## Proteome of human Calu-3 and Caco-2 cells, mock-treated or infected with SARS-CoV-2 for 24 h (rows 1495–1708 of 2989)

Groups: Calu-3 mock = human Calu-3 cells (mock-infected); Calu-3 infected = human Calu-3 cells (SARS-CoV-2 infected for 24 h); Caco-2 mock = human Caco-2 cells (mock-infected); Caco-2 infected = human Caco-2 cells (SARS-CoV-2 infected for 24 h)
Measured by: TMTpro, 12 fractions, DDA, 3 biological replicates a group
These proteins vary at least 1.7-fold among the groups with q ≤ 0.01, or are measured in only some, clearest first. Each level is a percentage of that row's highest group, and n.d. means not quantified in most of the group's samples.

| Gene | Accession | Protein name | Calu-3 mock | Calu-3 infected | Caco-2 mock | Caco-2 infected |
| --- | --- | --- | --- | --- | --- | --- |
| TUBGCP2 | Q9BSJ2 | Gamma-tubulin complex component 2 | 49 | 64 | 100 | 99 |
| GALNT1 | Q10472 | Polypeptide N-acetylgalactosaminyltransferase 1 | 100 | 72 | 46 | 48 |
| RAB32 | Q13637 | Ras-related protein Rab-32 | 100 | 80 | 48 | 50 |
| SPRYD4 | Q8WW59 | SPRY domain-containing protein 4 | 100 | 78 | 49 | 50 |
| UMPS | P11172 | Uridine 5'-monophosphate synthase | 49 | 65 | 100 | 95 |
| LCMT1 | Q9UIC8 | Leucine carboxyl methyltransferase 1 | 44 | 65 | 97 | 100 |
| GUSB | P08236 | Beta-glucuronidase | 100 | 85 | 50 | 49 |
| GCLC | P48506 | Glutamate--cysteine ligase catalytic subunit | 48 | 85 | 100 | 98 |
| C1orf159 | Q96HA4 | Uncharacterized protein C1orf159 | 100 | 72 | 47 | 43 |
| GDI1 | P31150 | Rab GDP dissociation inhibitor alpha | 48 | 100 | 88 | 87 |
| MPC2 | O95563 | Mitochondrial pyruvate carrier 2 | 100 | 75 | 51 | 49 |
| ETFDH | Q16134 | Electron transfer flavoprotein-ubiquinone oxidoreductase, mitochondrial | 100 | 83 | 46 | 44 |
| UQCC2 | Q9BRT2 | Ubiquinol-cytochrome c reductase complex assembly factor 2 | 100 | 72 | 51 | 47 |
| EIF5A | P63241 | Eukaryotic translation initiation factor 5A-1 | 41 | 100 | 78 | 68 |
| PUS7L | Q9H0K6 | Pseudouridylate synthase PUS7L | 43 | 55 | 97 | 100 |
| ERLIN1 | O75477 | Erlin-1 | 100 | 81 | 50 | 50 |
| TES | Q9UGI8 | Testin | 49 | 85 | 100 | 97 |
| ENAH | Q8N8S7 | Protein enabled homolog | 49 | 79 | 97 | 100 |
| SRA1 | Q9HD15 | Steroid receptor RNA activator 1 | 39 | 47 | 97 | 100 |
| IPO11 | Q9UI26 | Importin-11 | 47 | 68 | 100 | 100 |
| DENR | O43583 | Density-regulated protein | 46 | 98 | 99 | 100 |
| KCNK5 | O95279 | Potassium channel subfamily K member 5 | 100 | 60 | 48 | 45 |
| NCALD | P61601 | Neurocalcin-delta | 100 | 90 | 46 | 41 |
| GRHPR | Q9UBQ7 | Glyoxylate reductase/hydroxypyruvate reductase | 49 | 59 | 100 | 93 |
| H6PD | O95479 | GDH/6PGL endoplasmic bifunctional protein | 100 | 89 | 50 | 49 |
| PAK1 | Q13153 | Serine/threonine-protein kinase PAK 1 | 46 | 68 | 99 | 100 |
| GRAMD2B | Q96HH9 | GRAM domain-containing protein 2B | 100 | 79 | 46 | 48 |
| VCL | P18206 | Vinculin | 46 | 100 | 57 | 56 |
| TM9SF1 | O15321 | Transmembrane 9 superfamily member 1 | 100 | 73 | 47 | 53 |
| MESD | Q14696 | LRP chaperone MESD | 100 | 82 | 49 | 53 |
| CACYBP | Q9HB71 | Calcyclin-binding protein | 44 | 91 | 100 | 93 |
| SSH3 | Q8TE77 | Protein phosphatase Slingshot homolog 3 | 49 | 65 | 100 | 87 |
| ABRACL | Q9P1F3 | Costars family protein ABRACL | 45 | 62 | 100 | 93 |
| HLA-A | P04439 | HLA class I histocompatibility antigen, A alpha chain | 100 | 58 | 34 | 40 |
| RPA3 | P35244 | Replication protein A 14 kDa subunit | 47 | 66 | 100 | 93 |
| TNS3 | Q68CZ2 | Tensin-3 | 49 | 56 | 98 | 100 |
| SLC26A6 | Q9BXS9 | Solute carrier family 26 member 6 | 42 | 38 | 68 | 100 |
| COMMD4 | Q9H0A8 | COMM domain-containing protein 4 | 50 | 53 | 100 | 91 |
| OXSR1 | O95747 | Serine/threonine-protein kinase OSR1 | 49 | 84 | 100 | 97 |
| PTRHD1 | Q6GMV3 | Putative peptidyl-tRNA hydrolase PTRHD1 | 41 | 53 | 100 | 90 |
| HELZ2 | Q9BYK8 | 3'-5' exoribonuclease HELZ2 | 46 | 52 | 57 | 100 |
| AP1M1 | Q9BXS5 | AP-1 complex subunit mu-1 | 49 | 64 | 92 | 100 |
| SMPD1 | P17405 | Sphingomyelin phosphodiesterase | 65 | 47 | 100 | 94 |
| CDK5 | Q00535 | Cyclin-dependent kinase 5 | 49 | 70 | 100 | 96 |
| NAA15 | Q9BXJ9 | N-alpha-acetyltransferase 15, NatA auxiliary subunit | 49 | 72 | 97 | 100 |
| DERL1 | Q9BUN8 | Derlin-1 | 100 | 79 | 47 | 53 |
| NT5DC1 | Q5TFE4 | 5'-nucleotidase domain-containing protein 1 | 42 | 100 | 81 | 81 |
| LZIC | Q8WZA0 | Protein LZIC | 47 | 58 | 100 | 93 |
| PITHD1 | Q9GZP4 | PITH domain-containing protein 1 | 49 | 78 | 98 | 100 |
| TOMM20 | Q15388 | Mitochondrial import receptor subunit TOM20 homolog | 100 | 70 | 46 | 46 |
| TLCD4 | Q96MV1 | TLC domain-containing protein 4 | 100 | 97 | 47 | 48 |
| SLC25A1 | P53007 | Tricarboxylate transport protein, mitochondrial | 100 | 78 | 49 | 54 |
| MPZL1 | O95297 | Myelin protein zero-like protein 1 | 90 | 49 | 100 | 98 |
| DAG1 | Q14118 | Dystroglycan 1 | 64 | 49 | 100 | 96 |
| MAP2K4 | P45985 | Dual specificity mitogen-activated protein kinase kinase 4 | 46 | 65 | 100 | 97 |
| CMPK1 | P30085 | UMP-CMP kinase | 46 | 100 | 71 | 69 |
| FAM107B | Q9H098 | Protein FAM107B | 49 | 67 | 97 | 100 |
| NSMAF | Q92636 | Protein FAN | 49 | 63 | 97 | 100 |
| PLGRKT | Q9HBL7 | Plasminogen receptor (KT) | 100 | 89 | 49 | 45 |
| COL6A1 | P12109 | Collagen alpha-1(VI) chain | 100 | 52 | 41 | 47 |
| FABP5 | Q01469 | Fatty acid-binding protein 5 | 46 | 100 | 78 | 78 |
| HSCB | Q8IWL3 | Iron-sulfur cluster co-chaperone protein HscB | 100 | 78 | 46 | 43 |
| MICALL2 | Q8IY33 | MICAL-like protein 2 | 95 | 100 | 51 | 52 |
| CCT6A | P40227 | T-complex protein 1 subunit zeta | 46 | 84 | 100 | 96 |
| IPO8 | O15397 | Importin-8 | 50 | 59 | 95 | 100 |
| PPP5C | P53041 | Serine/threonine-protein phosphatase 5 | 49 | 88 | 100 | 98 |
| CROCC | Q5TZA2 | Rootletin | 36 | 100 | 65 | 54 |
| MGAT4B | Q9UQ53 | Alpha-1,3-mannosyl-glycoprotein 4-beta-N-acetylglucosaminyltransferase B | 100 | 71 | 48 | 49 |
| FRK | P42685 | Tyrosine-protein kinase FRK | 100 | 72 | 49 | 48 |
| GGA3 | Q9NZ52 | ADP-ribosylation factor-binding protein GGA3 | 48 | 69 | 98 | 100 |
| SOX2 | P48431 | Transcription factor SOX-2 | 38 | 33 | 80 | 100 |
| SSBP1 | Q04837 | Single-stranded DNA-binding protein, mitochondrial | 100 | 79 | 49 | 52 |
| SEPTIN8 | Q92599 | Septin-8 | 48 | 74 | 97 | 100 |
| PLD3 | Q8IV08 | 5'-3' exonuclease PLD3 | 100 | 53 | 46 | 50 |
| SEL1L | Q9UBV2 | Protein sel-1 homolog 1 | 100 | 65 | 50 | 50 |
| SLC9A6 | Q92581 | Sodium/hydrogen exchanger 6 | 100 | 87 | 49 | 50 |
| FAM241A | Q8N8J7 | Uncharacterized protein FAM241A | 100 | 71 | 47 | 45 |
| ANXA11 | P50995 | Annexin A11 | 59 | 100 | 47 | 48 |
| ILK | Q13418 | Scaffold protein ILK | 50 | 61 | 100 | 98 |
| TRIM21 | P19474 | E3 ubiquitin-protein ligase TRIM21 | 48 | 78 | 56 | 100 |
| PHC2 | Q8IXK0 | Polyhomeotic-like protein 2 | 100 | 68 | 48 | 44 |
| VPS29 | Q9UBQ0 | Vacuolar protein sorting-associated protein 29 | 47 | 81 | 100 | 94 |
| ZNHIT6 | Q9NWK9 | Box C/D snoRNA protein 1 | 100 | 59 | 43 | 45 |
| RUNX1 | Q01196 | Runt-related transcription factor 1 | 100 | 89 | 42 | 41 |
| RELB | Q01201 | Transcription factor RelB | 64 | 100 | 44 | 44 |
| CCT2 | P78371 | T-complex protein 1 subunit beta | 47 | 87 | 100 | 94 |
| ERP29 | P30040 | Endoplasmic reticulum resident protein 29 | 100 | 80 | 49 | 50 |
| METTL26 | Q96S19 | Methyltransferase-like 26 | 54 | 100 | 44 | 42 |
| FOSL2 | P15408 | Fos-related antigen 2 | 100 | 72 | 42 | 48 |
| QNG1 | Q5T6V5 | Queuosine 5'-phosphate N-glycosylase/hydrolase | 50 | 64 | 100 | 91 |
| DCPS | Q96C86 | m7GpppX diphosphatase | 39 | 66 | 98 | 100 |
| TCP1 | P17987 | T-complex protein 1 subunit alpha | 46 | 83 | 100 | 97 |
| HSD17B10 | Q99714 | 3-hydroxyacyl-CoA dehydrogenase type-2 | 100 | 82 | 51 | 50 |
| ACY1 | Q03154 | Aminoacylase-1 | 43 | 100 | 85 | 71 |
| G6PD | P11413 | Glucose-6-phosphate 1-dehydrogenase | 46 | 100 | 79 | 76 |
| TJP2 | Q9UDY2 | Tight junction protein 2 | 65 | 100 | 48 | 50 |
| NCAPD2 | Q15021 | Condensin complex subunit 1 | 50 | 63 | 100 | 95 |
| IAH1 | Q2TAA2 | Isoamyl acetate-hydrolyzing esterase 1 homolog | 46 | 72 | 97 | 100 |
| NDUFB3 | O43676 | NADH dehydrogenase [ubiquinone] 1 beta subcomplex subunit 3 | 100 | 69 | 45 | 52 |
| RDH13 | Q8NBN7 | Retinol dehydrogenase 13 | 100 | 83 | 47 | 50 |
| TRIM16 | O95361 | Tripartite motif-containing protein 16 | 48 | 100 | 66 | 59 |
| VANGL1 | Q8TAA9 | Vang-like protein 1 | 100 | 85 | 52 | 49 |
| PROSER2 | Q86WR7 | Proline and serine-rich protein 2 | 51 | 53 | 99 | 100 |
| MRPL48 | Q96GC5 | Large ribosomal subunit protein mL48 | 100 | 72 | 51 | 48 |
| ARFGAP2 | Q8N6H7 | ADP-ribosylation factor GTPase-activating protein 2 | 40 | 54 | 85 | 100 |
| SUMO2 | P61956 | Small ubiquitin-related modifier 2 | 45 | 66 | 98 | 100 |
| LNPK | Q9C0E8 | Endoplasmic reticulum junction formation protein lunapark | 100 | 82 | 39 | 52 |
| ATP6V0A1 | Q93050 | V-type proton ATPase 116 kDa subunit a 1 | 100 | 79 | 50 | 53 |
| GALE | Q14376 | UDP-glucose 4-epimerase | 50 | 100 | 100 | 95 |
| ARPC5L | Q9BPX5 | Actin-related protein 2/3 complex subunit 5-like protein | 50 | 63 | 100 | 95 |
| ALDH2 | P05091 | Aldehyde dehydrogenase, mitochondrial | 100 | 81 | 50 | 54 |
| PLEKHA7 | Q6IQ23 | Pleckstrin homology domain-containing family A member 7 | 100 | 94 | 51 | 54 |
| PDLIM5 | Q96HC4 | PDZ and LIM domain protein 5 | 50 | 77 | 100 | 100 |
| GINS4 | Q9BRT9 | DNA replication complex GINS protein SLD5 | 46 | 59 | 100 | 96 |
| PGM5 | Q15124 | Phosphoglucomutase-like protein 5 | 47 | 53 | 100 | 93 |
| RPA1 | P27694 | Replication protein A 70 kDa DNA-binding subunit | 49 | 58 | 100 | 99 |
| AHSA1 | O95433 | Activator of 90 kDa heat shock protein ATPase homolog 1 | 49 | 98 | 100 | 97 |
| HSP90B2P | Q58FF3 | Putative endoplasmin-like protein | 100 | 63 | 40 | 38 |
| PSMF1 | Q92530 | Proteasome inhibitor PI31 subunit | 44 | 67 | 100 | 96 |
| GNPTAB | Q3T906 | N-acetylglucosamine-1-phosphotransferase subunits alpha/beta | 100 | 89 | 52 | 51 |
| KCTD1 | Q719H9 | BTB/POZ domain-containing protein KCTD1 | 100 | 79 | 47 | 42 |
| PEX13 | Q92968 | Peroxisomal membrane protein PEX13 | 100 | 69 | 48 | 46 |
| UGDH | O60701 | UDP-glucose 6-dehydrogenase | 48 | 68 | 98 | 100 |
| DNMT3B | Q9UBC3 | DNA (cytosine-5)-methyltransferase 3B | 56 | 49 | 93 | 100 |
| PLD1 | Q13393 | Phospholipase D1 | 100 | 78 | 49 | 47 |
| STT3B | Q8TCJ2 | Dolichyl-diphosphooligosaccharide--protein glycosyltransferase subunit STT3B | 100 | 76 | 47 | 50 |
| GYG1 | P46976 | Glycogenin-1 | 49 | 100 | 79 | 82 |
| CEBPG | P53567 | CCAAT/enhancer-binding protein gamma | 82 | 38 | 98 | 100 |
| IL18 | Q14116 | Interleukin-18 | 44 | 100 | 76 | 79 |
| SUCO | Q9UBS9 | SUN domain-containing ossification factor | 100 | 60 | 44 | 47 |
| BCOR | Q6W2J9 | BCL-6 corepressor | 100 | 70 | 49 | 46 |
| DCUN1D5 | Q9BTE7 | DCN1-like protein 5 | 44 | 52 | 100 | 77 |
| FEN1 | P39748 | Flap endonuclease 1 | 46 | 72 | 99 | 100 |
| PINX1 | Q96BK5 | PIN2/TERF1-interacting telomerase inhibitor 1 | 100 | 72 | 51 | 46 |
| FMNL3 | Q8IVF7 | Formin-like protein 3 | 44 | 54 | 86 | 100 |
| PTGR1 | Q14914 | Prostaglandin reductase 1 | 48 | 76 | 100 | 91 |
| NF2 | P35240 | Merlin | 91 | 100 | 53 | 50 |
| GPI | P06744 | Glucose-6-phosphate isomerase | 50 | 100 | 88 | 86 |
| GCNT2 | Q8N0V5 | N-acetyllactosaminide beta-1,6-N-acetylglucosaminyl-transferase | 52 | 40 | 95 | 100 |
| CD99 | P14209 | CD99 antigen | 39 | 35 | 78 | 100 |
| PNPLA2 | Q96AD5 | Patatin-like phospholipase domain-containing protein 2 | 100 | 81 | 51 | 46 |
| TMEM186 | Q96B77 | Transmembrane protein 186 | 100 | 90 | 48 | 52 |
| FBXO28 | Q9NVF7 | F-box only protein 28 | 100 | 47 | 65 | 59 |
| SEC23B | Q15437 | Protein transport protein Sec23B | 50 | 65 | 100 | 98 |
| PUS1 | Q9Y606 | Pseudouridylate synthase 1 homolog | 100 | 99 | 52 | 52 |
| UBE2Z | Q9H832 | Ubiquitin-conjugating enzyme E2 Z | 46 | 61 | 94 | 100 |
| RAF1 | P04049 | RAF proto-oncogene serine/threonine-protein kinase | 100 | 89 | 49 | 51 |
| ITGB4 | P16144 | Integrin beta-4 | 100 | 66 | 57 | 50 |
| DGUOK | Q16854 | Deoxyguanosine kinase, mitochondrial | 100 | 81 | 51 | 48 |
| MAPK8 | P45983 | Mitogen-activated protein kinase 8 | 47 | 71 | 100 | 97 |
| MLKL | Q8NB16 | Mixed lineage kinase domain-like protein | 59 | 100 | 48 | 53 |
| MTFMT | Q96DP5 | Methionyl-tRNA formyltransferase, mitochondrial | 100 | 87 | 48 | 49 |
| CAVIN1 | Q6NZI2 | Caveolae-associated protein 1 | 62 | 49 | 100 | 77 |
| LAMP1 | P11279 | Lysosome-associated membrane glycoprotein 1 | 70 | 48 | 98 | 100 |
| CCT3 | P49368 | T-complex protein 1 subunit gamma | 48 | 86 | 100 | 98 |
| MECOM | Q03112 | Histone-lysine N-methyltransferase MECOM | 100 | 58 | 37 | 36 |
| ARHGAP1 | Q07960 | Rho GTPase-activating protein 1 | 49 | 100 | 94 | 92 |
| SCPEP1 | Q9HB40 | Retinoid-inducible serine carboxypeptidase | 100 | 81 | 50 | 53 |
| STAT5B | P51692 | Signal transducer and activator of transcription 5B | 48 | 76 | 100 | 94 |
| EIF2B1 | Q14232 | Translation initiation factor eIF2B subunit alpha | 47 | 77 | 100 | 97 |
| LGALSL | Q3ZCW2 | Galectin-related protein | 45 | 59 | 100 | 84 |
| SYVN1 | Q86TM6 | E3 ubiquitin-protein ligase synoviolin | 100 | 79 | 49 | 55 |
| MBD1 | Q9UIS9 | Methyl-CpG-binding domain protein 1 | 100 | 79 | 50 | 48 |
| TDRD7 | Q8NHU6 | Tudor domain-containing protein 7 | 50 | 58 | 82 | 100 |
| IMPA2 | O14732 | Inositol monophosphatase 2 | 44 | 55 | 100 | 96 |
| SDHAF3 | Q9NRP4 | Succinate dehydrogenase assembly factor 3, mitochondrial | 100 | 69 | 45 | 47 |
| SELENOS | Q9BQE4 | Selenoprotein S | 100 | 50 | 49 | 52 |
| CCDC186 | Q7Z3E2 | Coiled-coil domain-containing protein 186 | 48 | 63 | 100 | 100 |
| DERA | Q9Y315 | Deoxyribose-phosphate aldolase | 49 | 65 | 100 | 97 |
| SLC25A13 | Q9UJS0 | Electrogenic aspartate/glutamate antiporter SLC25A13, mitochondrial | 52 | 52 | 100 | 100 |
| INAVA | Q3KP66 | Innate immunity activator protein | 100 | 44 | 62 | 58 |
| DCK | P27707 | Deoxycytidine kinase | 46 | 75 | 99 | 100 |
| NAP1L1 | P55209 | Nucleosome assembly protein 1-like 1 | 48 | 91 | 100 | 99 |
| NAV2 | Q8IVL1 | Neuron navigator 2 | 55 | 51 | 100 | 93 |
| TBCB | Q99426 | Tubulin-folding cofactor B | 48 | 100 | 91 | 89 |
| MAGT1 | Q9H0U3 | Dolichyl-diphosphooligosaccharide--protein glycosyltransferase subunit MAGT1 | 100 | 79 | 47 | 51 |
| JPT1 | Q9UK76 | Jupiter microtubule associated homolog 1 | 43 | 92 | 96 | 100 |
| NR3C1 | P04150 | Glucocorticoid receptor | 85 | 100 | 50 | 55 |
| IPO7 | O95373 | Importin-7 | 51 | 95 | 100 | 99 |
| TMEM165 | Q9HC07 | Putative divalent cation/proton antiporter TMEM165 | 100 | 82 | 49 | 54 |
| PACS1 | Q6VY07 | Phosphofurin acidic cluster sorting protein 1 | 51 | 68 | 100 | 100 |
| ANKMY2 | Q8IV38 | Ankyrin repeat and MYND domain-containing protein 2 | 47 | 66 | 96 | 100 |
| CYB5R1 | Q9UHQ9 | NADH-cytochrome b5 reductase 1 | 100 | 80 | 51 | 52 |
| OSBPL2 | Q9H1P3 | Oxysterol-binding protein-related protein 2 | 47 | 54 | 100 | 82 |
| SUMO4 | Q6EEV6 | Small ubiquitin-related modifier 4 | 39 | 54 | 87 | 100 |
| PPP1R18 | Q6NYC8 | Phostensin | 100 | 93 | 47 | 50 |
| NDUFB5 | O43674 | NADH dehydrogenase [ubiquinone] 1 beta subcomplex subunit 5, mitochondrial | 100 | 68 | 48 | 49 |
| BDH1 | Q02338 | D-beta-hydroxybutyrate dehydrogenase, mitochondrial | 100 | 85 | 48 | 50 |
| PDZD8 | Q8NEN9 | PDZ domain-containing protein 8 | 100 | 81 | 50 | 52 |
| POLR1B | Q9H9Y6 | DNA-directed RNA polymerase I subunit RPA2 | 100 | 82 | 47 | 53 |
| KPNA2 | P52292 | Importin subunit alpha-1 | 51 | 62 | 100 | 97 |
| RAB3D | O95716 | Ras-related protein Rab-3D | 59 | 45 | 97 | 100 |
| GGCT | O75223 | Gamma-glutamylcyclotransferase | 40 | 93 | 100 | 95 |
| LRRFIP1 | Q32MZ4 | Leucine-rich repeat flightless-interacting protein 1 | 66 | 100 | 46 | 47 |
| MPZL2 | O60487 | Myelin protein zero-like protein 2 | 64 | 46 | 84 | 100 |
| CTSD | P07339 | Cathepsin D | 100 | 54 | 51 | 48 |
| HADHB | P55084 | Trifunctional enzyme subunit beta, mitochondrial | 100 | 81 | 50 | 51 |
| ARHGEF7 | Q14155 | Rho guanine nucleotide exchange factor 7 | 51 | 63 | 96 | 100 |
| AK3 | Q9UIJ7 | GTP:AMP phosphotransferase AK3, mitochondrial | 100 | 84 | 49 | 51 |
| MRPL45 | Q9BRJ2 | Large ribosomal subunit protein mL45 | 100 | 71 | 49 | 50 |
| DUSP12 | Q9UNI6 | Dual specificity protein phosphatase 12 | 51 | 77 | 100 | 99 |
| POLR1A | O95602 | DNA-directed RNA polymerase I subunit RPA1 | 100 | 82 | 50 | 52 |
| EML2 | O95834 | Echinoderm microtubule-associated protein-like 2 | 50 | 100 | 59 | 59 |
| TRIP10 | Q15642 | Cdc42-interacting protein 4 | 50 | 80 | 98 | 100 |
| BOLA2 | Q9H3K6 | BolA-like protein 2 | 48 | 94 | 100 | 100 |
| SLC12A7 | Q9Y666 | Solute carrier family 12 member 7 | 100 | 95 | 52 | 52 |
| GAPVD1 | Q14C86 | GTPase-activating protein and VPS9 domain-containing protein 1 | 51 | 64 | 98 | 100 |
| STMN1 | P16949 | Stathmin | 44 | 92 | 100 | 95 |
| VDAC1 | P21796 | Non-selective voltage-gated ion channel VDAC1 | 100 | 81 | 49 | 54 |
| GLTPD2 | A6NH11 | Glycolipid transfer protein domain-containing protein 2 | 45 | 42 | 87 | 100 |
| ADAM17 | P78536 | Disintegrin and metalloproteinase domain-containing protein 17 | 100 | 59 | 51 | 50 |
| TNFRSF10B | O14763 | Tumor necrosis factor receptor superfamily member 10B | 100 | 82 | 46 | 46 |
| ZCCHC17 | Q9NP64 | Zinc finger CCHC domain-containing protein 17 | 100 | 79 | 50 | 49 |
| CTNNB1 | P35222 | Catenin beta-1 | 61 | 51 | 96 | 100 |